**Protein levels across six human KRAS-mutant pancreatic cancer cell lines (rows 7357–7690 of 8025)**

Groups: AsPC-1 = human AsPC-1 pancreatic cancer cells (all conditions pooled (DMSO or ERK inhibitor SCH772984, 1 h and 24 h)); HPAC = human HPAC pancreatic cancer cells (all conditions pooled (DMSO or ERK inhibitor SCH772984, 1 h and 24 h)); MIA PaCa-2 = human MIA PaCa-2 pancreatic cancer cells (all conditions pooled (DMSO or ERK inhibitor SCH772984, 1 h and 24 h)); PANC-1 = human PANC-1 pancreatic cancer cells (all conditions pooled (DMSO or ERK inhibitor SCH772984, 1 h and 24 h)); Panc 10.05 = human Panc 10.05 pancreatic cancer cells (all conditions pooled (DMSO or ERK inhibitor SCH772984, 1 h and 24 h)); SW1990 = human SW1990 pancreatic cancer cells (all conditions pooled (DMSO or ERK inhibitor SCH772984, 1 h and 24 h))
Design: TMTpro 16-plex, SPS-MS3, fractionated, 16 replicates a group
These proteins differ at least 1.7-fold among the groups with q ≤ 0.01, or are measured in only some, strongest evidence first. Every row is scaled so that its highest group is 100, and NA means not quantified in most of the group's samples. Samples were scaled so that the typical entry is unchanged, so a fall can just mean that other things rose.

symbol,protein_name,AsPC-1,HPAC,MIA PaCa-2,PANC-1,Panc 10.05,SW1990
PGM2,Phosphopentomutase,47,82,49,58,100,68
NOL11,Nucleolar protein 11,47,72,100,86,75,57
ANKRD49,Ankyrin repeat domain-containing protein 49,68,NA,NA,93,35,100
RPL17,Large ribosomal subunit protein uL22,64,88,53,47,100,61
CCT6A,T-complex protein 1 subunit zeta,47,54,100,77,100,76
OGA,Protein O-GlcNAcase,65,71,88,100,81,47
NCOR1,Nuclear receptor corepressor 1,47,59,75,100,60,85
UGGT1,UDP-glucose:glycoprotein glucosyltransferase 1,77,75,47,50,84,100
VGLL1,Transcription cofactor vestigial-like protein 1,NA,16,NA,NA,100,NA
CDHR2,Cadherin-related family member 2,100,NA,NA,NA,8,NA
PRPS2,Ribose-phosphate pyrophosphokinase 2,67,47,100,73,54,72
SP3,Transcription factor Sp3,88,81,57,100,76,47
ANKHD1,Ankyrin repeat and KH domain-containing protein 1,77,77,100,66,81,47
UTP14A,U3 small nucleolar RNA-associated protein 14 homolog A,82,87,100,95,47,55
TMEM214,Transmembrane protein 214,54,59,47,50,84,100
MAP2K3,Dual specificity mitogen-activated protein kinase kinase 3,98,47,72,100,66,61
PDCD6,Programmed cell death protein 6,74,48,61,100,100,64
PTPA,Serine/threonine-protein phosphatase 2A activator,58,85,81,48,100,71
HPS1,BLOC-3 complex member HPS1,100,68,NA,33,NA,NA
ARF5,ADP-ribosylation factor 5,81,70,100,48,68,77
RPS17,Small ribosomal subunit protein eS17,100,94,97,55,52,48
SAYSD1,SAYSvFN domain-containing protein 1,28,NA,NA,87,NA,100
UTP15,U3 small nucleolar RNA-associated protein 15 homolog,71,63,99,96,100,48
GLOD4,Glyoxalase domain-containing protein 4,96,93,49,100,48,66
FBXL17,F-box/LRR-repeat protein 17,93,100,78,43,69,70
SEC24A,Protein transport protein Sec24A,60,48,100,76,76,55
CLTB,Clathrin light chain B,48,62,78,88,52,100
RTRAF,"RNA transcription, translation and transport factor protein",59,91,100,82,48,66
USP9X,Ubiquitin carboxyl-terminal hydrolase 9X,60,91,77,88,100,48
RB1CC1,RB1-inducible coiled-coil protein 1,82,60,48,81,100,48
HIRIP3,HIRA-interacting protein 3,58,92,100,48,56,74
EDC3,Enhancer of mRNA-decapping protein 3,48,64,77,93,100,50
PREP,Prolyl endopeptidase,73,71,100,91,59,48
SUPT16H,FACT complex subunit SPT16,48,84,77,48,100,78
MRPS35,Small ribosomal subunit protein mS35,100,58,60,48,52,64
CSNK1A1/CSNK1A1L,Casein kinase I isoform alpha,81,100,59,48,59,86
CLNS1A,Methylosome subunit pICln,100,48,96,70,59,75
NDUFA10,"NADH dehydrogenase [ubiquinone] 1 alpha subcomplex subunit 10, mitochondrial",95,98,68,100,48,59
GNL3,Guanine nucleotide-binding protein-like 3,62,56,100,65,88,48
H2BC21/H2BC3/H2BC17/…,Histone H2B type 2-E,58,100,75,50,96,48
AK2,"Adenylate kinase 2, mitochondrial",81,66,100,48,86,49
MRPS34,Small ribosomal subunit protein mS34,100,59,64,48,83,89
C17orf75,Protein Njmu-R1,48,58,81,81,73,100
KIF2A,Kinesin-like protein KIF2A,80,53,100,82,48,97
RPS6KC1,Ribosomal protein S6 kinase delta-1,NA,NA,35,100,NA,67
UNC45A,Protein unc-45 homolog A,52,48,48,84,69,100
UTP23,rRNA-processing protein UTP23 homolog,84,48,54,74,100,49
RBMX,"RNA-binding motif protein, X chromosome",48,67,94,56,59,100
IARS1,"Isoleucine--tRNA ligase, cytoplasmic",71,63,69,48,100,57
KPNA2,Importin subunit alpha-1,25,70,100,47,77,67
NAT10,RNA cytidine acetyltransferase,80,48,60,66,100,72
PHF23,PHD finger protein 23,59,54,97,50,48,100
SMG8,Nonsense-mediated mRNA decay factor SMG8,48,83,100,73,67,68
ATAD1,Outer mitochondrial transmembrane helix translocase,90,100,55,48,66,72
RUVBL1,RuvB-like 1,48,63,89,85,83,100
COG4,Conserved oligomeric Golgi complex subunit 4,49,54,48,52,54,100
CHAF1A,Chromatin assembly factor 1 subunit A,68,62,100,64,38,78
NAA15,"N-alpha-acetyltransferase 15, NatA auxiliary subunit",48,71,80,65,54,100
EIF2S1,Eukaryotic translation initiation factor 2 subunit 1,48,58,65,70,62,100
DDX46,Probable ATP-dependent RNA helicase DDX46,55,73,52,48,100,59
SRPRB,Signal recognition particle receptor subunit beta,74,100,93,48,68,81
SEC24B,Protein transport protein Sec24B,48,100,73,68,95,65
CA13,Carbonic anhydrase 13,NA,NA,NA,100,42,58
PTK2,Focal adhesion kinase 1,67,100,52,89,75,48
IL1RAP,Interleukin-1 receptor accessory protein,NA,100,NA,NA,39,100
DMAC2L,"ATP synthase subunit s, mitochondrial",100,75,47,57,51,53
ACTA1/ACTC1/ACTG2/…,"Actin, alpha skeletal muscle",100,79,62,48,76,51
GALNT5,Polypeptide N-acetylgalactosaminyltransferase 5,97,100,NA,NA,50,45
ATP6V1F,V-type proton ATPase subunit F,68,69,55,100,41,76
GMPPA,Mannose-1-phosphate guanylyltransferase regulatory subunit alpha,63,75,48,72,56,100
RINT1,RAD50-interacting protein 1,48,56,63,53,100,67
MED1,Mediator of RNA polymerase II transcription subunit 1,51,89,85,91,100,48
LRPAP1,Alpha-2-macroglobulin receptor-associated protein,43,77,55,66,66,100
CCT2,T-complex protein 1 subunit beta,48,100,72,64,57,55
TEAD4,Transcriptional enhancer factor TEF-3,NA,NA,100,NA,NA,23
PSMD8,26S proteasome non-ATPase regulatory subunit 8,57,80,48,77,100,70
CPSF6,Cleavage and polyadenylation specificity factor subunit 6,63,100,62,48,71,83
GABPA,GA-binding protein alpha chain,100,70,81,48,74,95
SMC1A,Structural maintenance of chromosomes protein 1A,75,79,48,61,100,55
RNF128,E3 ubiquitin-protein ligase RNF128,56,30,NA,NA,100,NA
TTC1,Tetratricopeptide repeat protein 1,49,80,100,99,54,51
MAP3K1,Mitogen-activated protein kinase kinase kinase 1,30,100,NA,NA,NA,NA
SNAP29,Synaptosomal-associated protein 29,56,49,66,99,83,100
CCRL2,C-C chemokine receptor-like 2,22,NA,NA,NA,NA,100
CYP51A1,Lanosterol 14-alpha demethylase,100,74,58,61,100,40
DNAJC24,DnaJ homolog subfamily C member 24,NA,NA,40,100,NA,62
NAMPT,Nicotinamide phosphoribosyltransferase,49,59,100,50,78,80
RMND5A,E3 ubiquitin-protein transferase RMND5A,89,80,84,49,68,100
GOLPH3,Golgi phosphoprotein 3,100,60,54,70,66,49
B4GAT1,"Beta-1,4-glucuronyltransferase 1",100,NA,45,40,NA,75
HSF1,Heat shock factor protein 1,49,49,61,79,100,66
RTCB,RNA-splicing ligase RtcB homolog,76,100,66,54,49,77
FKBP1A,Peptidyl-prolyl cis-trans isomerase FKBP1A,79,71,49,77,100,49
EIF2D,Eukaryotic translation initiation factor 2D,49,61,100,69,57,53
DKC1,H/ACA ribonucleoprotein complex subunit DKC1,59,100,77,93,49,71
SPINT1,Kunitz-type protease inhibitor 1,49,100,NA,NA,77,36
EEF1G,Elongation factor 1-gamma,59,73,49,61,100,75
MTOR,Serine/threonine-protein kinase mTOR,54,100,95,69,49,49
GLYR1,Cytokine-like nuclear factor N-PAC,84,70,49,100,69,68
COPS5,COP9 signalosome complex subunit 5,49,100,62,67,61,60
TNPO3,Transportin-3,75,72,72,100,49,49
ECPAS,Proteasome adapter and scaffold protein ECM29,49,63,85,57,100,52
NOL7,U3 small nucleolar RNA-associated protein NOL7,68,65,88,59,100,49
RBM8A,RNA-binding protein 8A,49,54,65,100,65,77
SHMT1,"Serine hydroxymethyltransferase, cytosolic",66,49,78,52,100,69
TSFM,"Elongation factor Ts, mitochondrial",92,49,100,50,53,68
AKR7A2,Aflatoxin B1 aldehyde reductase member 2,87,88,70,100,49,52
CNOT4,CCR4-NOT transcription complex subunit 4,52,64,77,70,49,100
NAXE,NAD(P)H-hydrate epimerase,85,58,93,49,100,70
RRP1B,Ribosomal RNA processing protein 1 homolog B,100,63,99,49,49,69
RPS27A,Ubiquitin-ribosomal protein eS31 fusion protein,63,62,49,58,53,100
HNRNPA3,Heterogeneous nuclear ribonucleoprotein A3,75,59,59,53,49,100
UNC119B,Protein unc-119 homolog B,55,49,99,100,77,69
GRB2,Growth factor receptor-bound protein 2,71,84,49,100,84,67
PSMB3,Proteasome subunit beta type-3,76,51,100,70,49,73
CRABP1,Cellular retinoic acid-binding protein 1,NA,NA,NA,100,35,NA
MPP2,MAGUK p55 subfamily member 2,30,NA,100,NA,NA,NA
GPAT3,Glycerol-3-phosphate acyltransferase 3,100,56,65,62,52,43
POLR2L,"DNA-directed RNA polymerases I, II, and III subunit RPABC5",99,100,64,49,91,59
OLA1,Obg-like ATPase 1,49,54,100,90,89,84
GMPPB,Mannose-1-phosphate guanylyltransferase catalytic subunit beta,74,100,73,49,95,93
EXOSC2,Exosome complex component RRP4,100,68,49,56,58,62
DAZAP2,DAZ-associated protein 2,100,89,42,73,95,NA
MDP1,Magnesium-dependent phosphatase 1,75,80,50,53,49,100
MTA2,Metastasis-associated protein MTA2,73,79,70,49,100,73
NDUFV1,"NADH dehydrogenase [ubiquinone] flavoprotein 1, mitochondrial",90,100,55,84,49,51
ADSL,Adenylosuccinate lyase,83,100,67,100,49,90
HNRNPH3,Heterogeneous nuclear ribonucleoprotein H3,49,72,83,71,77,100
NASP,Nuclear autoantigenic sperm protein,49,93,86,100,50,82
SCAF8,SR-related and CTD-associated factor 8,51,49,100,85,54,82
XRCC6,X-ray repair cross-complementing protein 6,55,100,56,49,76,91
DOCK6,Dedicator of cytokinesis protein 6,49,81,83,NA,58,100
CCDC51,Mitochondrial potassium channel,64,92,87,100,49,61
PRPSAP1,Phosphoribosyl pyrophosphate synthase-associated protein 1,49,60,75,100,57,64
CCDC14,Coiled-coil domain-containing protein 14,NA,NA,NA,34,100,30
DDB1,DNA damage-binding protein 1,68,73,70,50,55,100
PGS1,"CDP-diacylglycerol--glycerol-3-phosphate 3-phosphatidyltransferase, mitochondrial",84,NA,100,47,NA,63
MRPL18,Large ribosomal subunit protein uL18m,67,61,85,72,50,100
GET4,Golgi to ER traffic protein 4 homolog,98,93,79,100,83,50
MCMBP,Mini-chromosome maintenance complex-binding protein,45,58,80,100,55,59
NSF,Vesicle-fusing ATPase,80,60,97,50,76,100
GNAI3,Guanine nucleotide-binding protein G(i) subunit alpha-3,100,99,65,50,85,71
GPHN,Gephyrin,62,61,61,50,100,75
MTIF2,"Translation initiation factor IF-2, mitochondrial",100,96,68,50,95,54
PPP1R21,Protein phosphatase 1 regulatory subunit 21,73,50,100,93,93,82
U2AF1,Splicing factor U2AF 35 kDa subunit,82,60,93,54,50,100
BYSL,Bystin,65,91,74,100,75,50
TRAPPC3,Trafficking protein particle complex subunit 3,68,82,50,100,66,79
ABHD12,Lysophosphatidylserine lipase ABHD12,100,99,50,56,59,55
PPP6R3,Serine/threonine-protein phosphatase 6 regulatory subunit 3,72,70,50,82,56,100
DCBLD1,"Discoidin, CUB and LCCL domain-containing protein 1",NA,NA,NA,100,43,52
ABCF2,ATP-binding cassette sub-family F member 2,64,50,74,100,87,96
PNPT1,"Polyribonucleotide nucleotidyltransferase 1, mitochondrial",57,50,58,53,100,75
KHSRP,Far upstream element-binding protein 2,51,50,100,57,64,78
IGFBP6,Insulin-like growth factor-binding protein 6,52,78,35,NA,63,100
STAT5A,Signal transducer and activator of transcription 5A,NA,NA,NA,100,NA,34
HSPH1,Heat shock protein 105 kDa,86,60,73,96,50,100
PCNA,Proliferating cell nuclear antigen,56,54,92,50,100,61
MAP4,Microtubule-associated protein 4,59,50,64,96,53,100
PPP1CA,Serine/threonine-protein phosphatase PP1-alpha catalytic subunit,100,98,50,83,89,75
CPSF3,Cleavage and polyadenylation specificity factor subunit 3,53,71,100,50,88,93
RFXAP,Regulatory factor X-associated protein,99,NA,50,100,100,71
LETM1,Mitochondrial proton/calcium exchanger protein,90,77,75,50,100,85
RIF1,Telomere-associated protein RIF1,44,61,55,100,64,46
SNTA1,Alpha-1-syntrophin,NA,30,100,NA,NA,94
MAPRE1,Microtubule-associated protein RP/EB family member 1,89,50,85,100,55,97
TOR2A,Torsin-2A,81,NA,100,48,50,NA
CUTC,Copper homeostasis protein cutC homolog,82,91,NA,100,53,49
TLK2,Serine/threonine-protein kinase tousled-like 2,56,76,100,50,52,98
NMD3,60S ribosomal export protein NMD3,50,63,63,100,63,52
AKAP9,A-kinase anchor protein 9,100,63,97,50,66,68
WDR3,WD repeat-containing protein 3,68,60,100,50,54,52
DR1,Protein Dr1,95,92,50,53,63,100
UQCRC2,"Cytochrome b-c1 complex subunit 2, mitochondrial",100,57,81,51,65,50
TBL2,Transducin beta-like protein 2,100,61,50,85,92,95
FUBP1,Far upstream element-binding protein 1,70,100,83,73,50,96
SLC25A10,Mitochondrial dicarboxylate carrier,73,91,75,50,100,97
INTS12,Integrator complex subunit 12,63,100,80,68,98,50
PARP1,Poly [ADP-ribose] polymerase 1,56,63,100,51,69,80
RPS11,Small ribosomal subunit protein uS17,59,51,79,92,59,100
OGDH,2-oxoglutarate dehydrogenase complex component E1,100,80,87,96,51,59
DCTN6,Dynactin subunit 6,91,78,78,100,51,51
UBE2C,Ubiquitin-conjugating enzyme E2 C,20,43,44,30,27,100
CCAR2,Cell cycle and apoptosis regulator protein 2,71,65,96,55,51,100
SRFBP1,Serum response factor-binding protein 1,47,65,87,100,72,51
RAD50,DNA repair protein RAD50,75,51,93,100,57,75
QRSL1,"Glutamyl-tRNA(Gln) amidotransferase subunit A, mitochondrial",85,61,53,92,100,51
SCYL1,N-terminal kinase-like protein,100,53,61,51,65,89
SLC25A21,Mitochondrial 2-oxodicarboxylate carrier,NA,29,28,NA,NA,100
NOSIP,Nitric oxide synthase-interacting protein,58,93,100,51,64,72
TNRC6B,Trinucleotide repeat-containing gene 6B protein,51,100,72,76,75,86
ZNF362,Zinc finger protein 362,NA,27,100,NA,NA,NA
GAR1,H/ACA ribonucleoprotein complex subunit 1,81,100,80,50,59,64
LCLAT1,Lysocardiolipin acyltransferase 1,91,78,65,100,51,61
GIGYF2,GRB10-interacting GYF protein 2,51,57,100,91,51,62
AFG2A,ATPase family gene 2 protein homolog A,100,58,74,51,85,54
HNRNPA2B1,Heterogeneous nuclear ribonucleoproteins A2/B1,59,51,100,57,66,94
CPA4,Carboxypeptidase A4,NA,NA,NA,85,15,100
RPL35,Large ribosomal subunit protein uL29,100,55,55,51,85,74
SGTA,Small glutamine-rich tetratricopeptide repeat-containing protein alpha,82,51,100,89,89,85
CKAP5,Cytoskeleton-associated protein 5,67,51,78,100,74,65
TOMM70,Mitochondrial import receptor subunit TOM70,84,71,51,87,94,100
SCCPDH,Saccharopine dehydrogenase-like oxidoreductase,58,100,51,76,58,78
ZFR,Zinc finger RNA-binding protein,91,91,100,84,73,51
SETD1B,Histone-lysine N-methyltransferase SETD1B,NA,NA,100,31,NA,NA
POLR2B,DNA-directed RNA polymerase II subunit RPB2,69,78,51,100,75,95
COBLL1,Cordon-bleu protein-like 1,39,100,NA,NA,50,43
KATNBL1,KATNB1-like protein 1,NA,NA,43,72,NA,100
RNF14,E3 ubiquitin-protein ligase RNF14,62,64,100,69,50,56
HGS,Hepatocyte growth factor-regulated tyrosine kinase substrate,92,95,61,51,100,88
LPCAT2,Lysophosphatidylcholine acyltransferase 2,NA,47,NA,100,58,84
CYSRT1,Cysteine-rich tail protein 1,NA,28,NA,NA,100,NA
ITSN2,Intersectin-2,61,94,59,98,100,51
RBM10,RNA-binding protein 10,60,68,100,51,83,89
SNRPA1,U2 small nuclear ribonucleoprotein A',53,53,64,51,100,74
SMPD4,Sphingomyelin phosphodiesterase 4,54,88,84,62,100,51
NCKAP1,Nck-associated protein 1,100,88,75,66,88,51
WASF2,Actin-binding protein WASF2,76,88,51,96,91,100
LYAR,Cell growth-regulating nucleolar protein,57,51,76,56,100,62
EIF3B,Eukaryotic translation initiation factor 3 subunit B,72,73,73,78,51,100
BCAS2,Pre-mRNA-splicing factor SPF27,51,66,100,58,84,70
LCMT1,Leucine carboxyl methyltransferase 1,72,73,51,91,97,100
IVNS1ABP,Influenza virus NS1A-binding protein,100,56,46,42,83,48
TOMM22,Mitochondrial import receptor subunit TOM22 homolog,88,95,100,89,51,87
SARNP,SAP domain-containing ribonucleoprotein,51,69,100,60,83,58
SH3YL1,SH3 domain-containing YSC84-like protein 1,NA,76,NA,NA,100,43
SIAH1,E3 ubiquitin-protein ligase SIAH1,60,NA,NA,NA,41,100
PRMT1,Protein arginine N-methyltransferase 1,52,82,95,61,87,100
PSMA2,Proteasome subunit alpha type-2,85,52,100,79,95,87
REPS2,RalBP1-associated Eps domain-containing protein 2,NA,68,100,46,41,NA
SNX6,Sorting nexin-6,60,68,52,67,81,100
TPR,Nucleoprotein TPR,52,52,61,67,100,84
ALDOC,Fructose-bisphosphate aldolase C,57,52,57,72,54,100
PDIA3,Protein disulfide-isomerase A3,54,59,59,52,72,100
OPA1,"Dynamin-like GTPase OPA1, mitochondrial",87,52,78,80,69,100
ENOPH1,Enolase-phosphatase E1,83,100,52,73,57,81
NONO,Non-POU domain-containing octamer-binding protein,73,56,100,52,98,91
TMEM40,Transmembrane protein 40,NA,NA,100,NA,27,88
DCAF15,DDB1- and CUL4-associated factor 15,NA,NA,100,30,40,NA
PRPF38A,Pre-mRNA-splicing factor 38A,73,100,52,55,96,73
CRKL,Crk-like protein,97,61,69,55,52,100
KYAT3,Kynurenine--oxoglutarate transaminase 3,71,67,76,94,52,100
ATP6AP2,Renin receptor,59,52,100,85,94,96
RPS3A,Small ribosomal subunit protein eS1,59,52,100,59,92,66
STAU1,Double-stranded RNA-binding protein Staufen homolog 1,100,74,85,52,72,65
NUP37,Nucleoporin Nup37,52,56,52,57,100,95
NBAS,NBAS subunit of NRZ tethering complex,96,57,52,56,100,53
U2SURP,U2 snRNP-associated SURP motif-containing protein,65,56,85,66,52,100
IMMT,MICOS complex subunit MIC60,100,52,63,99,71,79
CAPZA1,F-actin-capping protein subunit alpha-1,56,97,52,97,62,100
AURKB,Aurora kinase B,32,56,100,45,31,39
COX6B1,Cytochrome c oxidase subunit 6B1,73,56,52,100,56,68
ERP29,Endoplasmic reticulum resident protein 29,70,90,57,53,100,52
RHOT2,Mitochondrial Rho GTPase 2,99,56,85,52,58,100
GRWD1,Glutamate-rich WD repeat-containing protein 1,76,76,100,76,52,86
PRKCI,Protein kinase C iota type,76,100,64,77,76,52
IPO8,Importin-8,49,85,100,96,78,91
METAP1D,"Methionine aminopeptidase 1D, mitochondrial",100,43,NA,43,64,NA
PSMA6,Proteasome subunit alpha type-6,76,52,61,70,53,100
VAC14,Protein VAC14 homolog,100,86,92,76,63,52
RALY,RNA-binding protein Raly,100,89,52,77,62,96
CNTROB,Centrobin,37,NA,NA,63,NA,100
SH3TC1,SH3 domain and tetratricopeptide repeat-containing protein 1,100,NA,NA,NA,NA,34
TNKS1BP1,182 kDa tankyrase-1-binding protein,68,68,52,59,89,100
ATXN2L,Ataxin-2-like protein,52,57,90,75,100,61
MRPL44,Large ribosomal subunit protein mL44,100,85,52,59,61,58
PPP6C,Serine/threonine-protein phosphatase 6 catalytic subunit,53,100,99,93,52,94
UBXN7,UBX domain-containing protein 7,68,52,100,75,75,73
RRS1,Ribosome biogenesis regulatory protein homolog,52,70,74,80,63,100
BCAR1,Breast cancer anti-estrogen resistance protein 1,52,88,77,62,57,100
TRNT1,"CCA tRNA nucleotidyltransferase 1, mitochondrial",52,76,95,59,100,82
NPM1,Nucleophosmin,59,63,100,58,52,82
NUP88,Nuclear pore complex protein Nup88,54,87,67,52,100,59
COPE,Coatomer subunit epsilon,100,66,61,65,76,52
SRSF4,Serine/arginine-rich splicing factor 4,65,52,94,58,54,100
SEPTIN7,Septin-7,82,78,52,83,100,73
NDUFS3,"NADH dehydrogenase [ubiquinone] iron-sulfur protein 3, mitochondrial",86,97,64,100,74,52
SRSF2,Serine/arginine-rich splicing factor 2,89,53,73,62,59,100
PPP4R2,Serine/threonine-protein phosphatase 4 regulatory subunit 2,95,84,100,68,62,53
OXSR1,Serine/threonine-protein kinase OSR1,92,54,54,53,77,100
NUP107,Nuclear pore complex protein Nup107,53,85,80,68,100,76
RNPEP,Aminopeptidase B,86,61,53,53,64,100
SAFB2,Scaffold attachment factor B2,53,59,100,60,65,79
SRSF10,Serine/arginine-rich splicing factor 10,100,89,85,53,56,57
MIB1,E3 ubiquitin-protein ligase MIB1,78,53,81,100,63,65
SNRPD2,Small nuclear ribonucleoprotein Sm D2,86,76,53,100,61,70
USP1,Ubiquitin carboxyl-terminal hydrolase 1,100,87,68,46,42,80
CUL2,Cullin-2,63,64,59,53,68,100
FAF2,FAS-associated factor 2,57,62,75,100,53,62
PCNP,PEST proteolytic signal-containing nuclear protein,53,100,92,73,63,81
GOT1,"Aspartate aminotransferase, cytoplasmic",53,87,60,72,100,65
PLK1,Serine/threonine-protein kinase PLK1,93,66,100,87,34,69
AARS2,"Alanine--tRNA ligase, mitochondrial",66,80,93,59,100,53
HSD17B12,Very-long-chain 3-oxoacyl-CoA reductase,100,87,72,55,54,53
DCTN1,Dynactin subunit 1,57,100,53,68,91,53
ADAR,Double-stranded RNA-specific adenosine deaminase,73,73,97,53,100,91
POFUT1,GDP-fucose protein O-fucosyltransferase 1,90,53,78,100,60,64
EIF4B,Eukaryotic translation initiation factor 4B,79,56,53,85,55,100
CDK7,Cyclin-dependent kinase 7,70,53,82,100,56,81
METTL3,N(6)-adenosine-methyltransferase catalytic subunit METTL3,100,85,65,54,54,53
PPP2R5D,Serine/threonine-protein phosphatase 2A 56 kDa regulatory subunit delta isoform,100,79,58,53,79,74
SYMPK,Symplekin,86,85,94,53,54,100
GMPS,GMP synthase [glutamine-hydrolyzing],53,59,98,62,100,83
TPK1,Thiamine pyrophosphokinase 1,100,NA,NA,NA,NA,37
DDX17,Probable ATP-dependent RNA helicase DDX17,63,67,53,59,60,100
WIPI2,WD repeat domain phosphoinositide-interacting protein 2,53,93,75,100,68,55
AHCY,Adenosylhomocysteinase,55,62,88,88,53,100
SIN3A,Paired amphipathic helix protein Sin3a,96,75,95,79,100,53
MOB4,MOB-like protein phocein,90,53,61,69,84,100
GFM1,"Elongation factor G, mitochondrial",59,53,74,93,53,100
HSPA9,"Stress-70 protein, mitochondrial",100,67,92,97,83,53
LIPA,Lysosomal acid lipase/cholesteryl ester hydrolase,100,44,55,37,56,46
FOXJ3,Forkhead box protein J3,53,99,84,100,NA,70
BCLAF1,Bcl-2-associated transcription factor 1,53,84,100,65,58,57
NOP2,28S rRNA (cytosine(4447)-C(5))-methyltransferase,53,62,100,64,97,79
TNFSF9,Tumor necrosis factor ligand superfamily member 9,46,NA,NA,NA,21,100
ATR,Serine/threonine-protein kinase ATR,77,58,92,100,59,53
TRA2B,Transformer-2 protein homolog beta,64,69,100,53,69,69
CDK1,Cyclin-dependent kinase 1,50,87,51,94,100,91
MTBP,Mdm2-binding protein,68,53,31,NA,100,NA
NHLRC3,NHL repeat-containing protein 3,64,70,70,100,48,46
TUBE1,Tubulin epsilon chain,53,70,43,97,100,61
PSMB4,Proteasome subunit beta type-4,93,95,65,57,100,53
NUP205,Nuclear pore complex protein Nup205,53,74,82,55,100,55
NUP214,Nuclear pore complex protein Nup214,62,60,78,54,100,53
RASAL1,RasGAP-activating-like protein 1,40,100,NA,NA,NA,90
NDUFAF7,"Protein arginine methyltransferase NDUFAF7, mitochondrial",53,60,77,100,66,62
ZMYM4,Zinc finger MYM-type protein 4,NA,70,95,100,53,78
HSPA5,Endoplasmic reticulum chaperone BiP,65,53,54,100,68,65
EEF2,Elongation factor 2,60,54,100,68,79,89
LARS1,"Leucine--tRNA ligase, cytoplasmic",100,73,69,54,69,91
WDR36,WD repeat-containing protein 36,54,71,100,54,74,54
RBM28,RNA-binding protein 28,67,46,100,65,95,66
PSMD12,26S proteasome non-ATPase regulatory subunit 12,88,100,56,54,56,88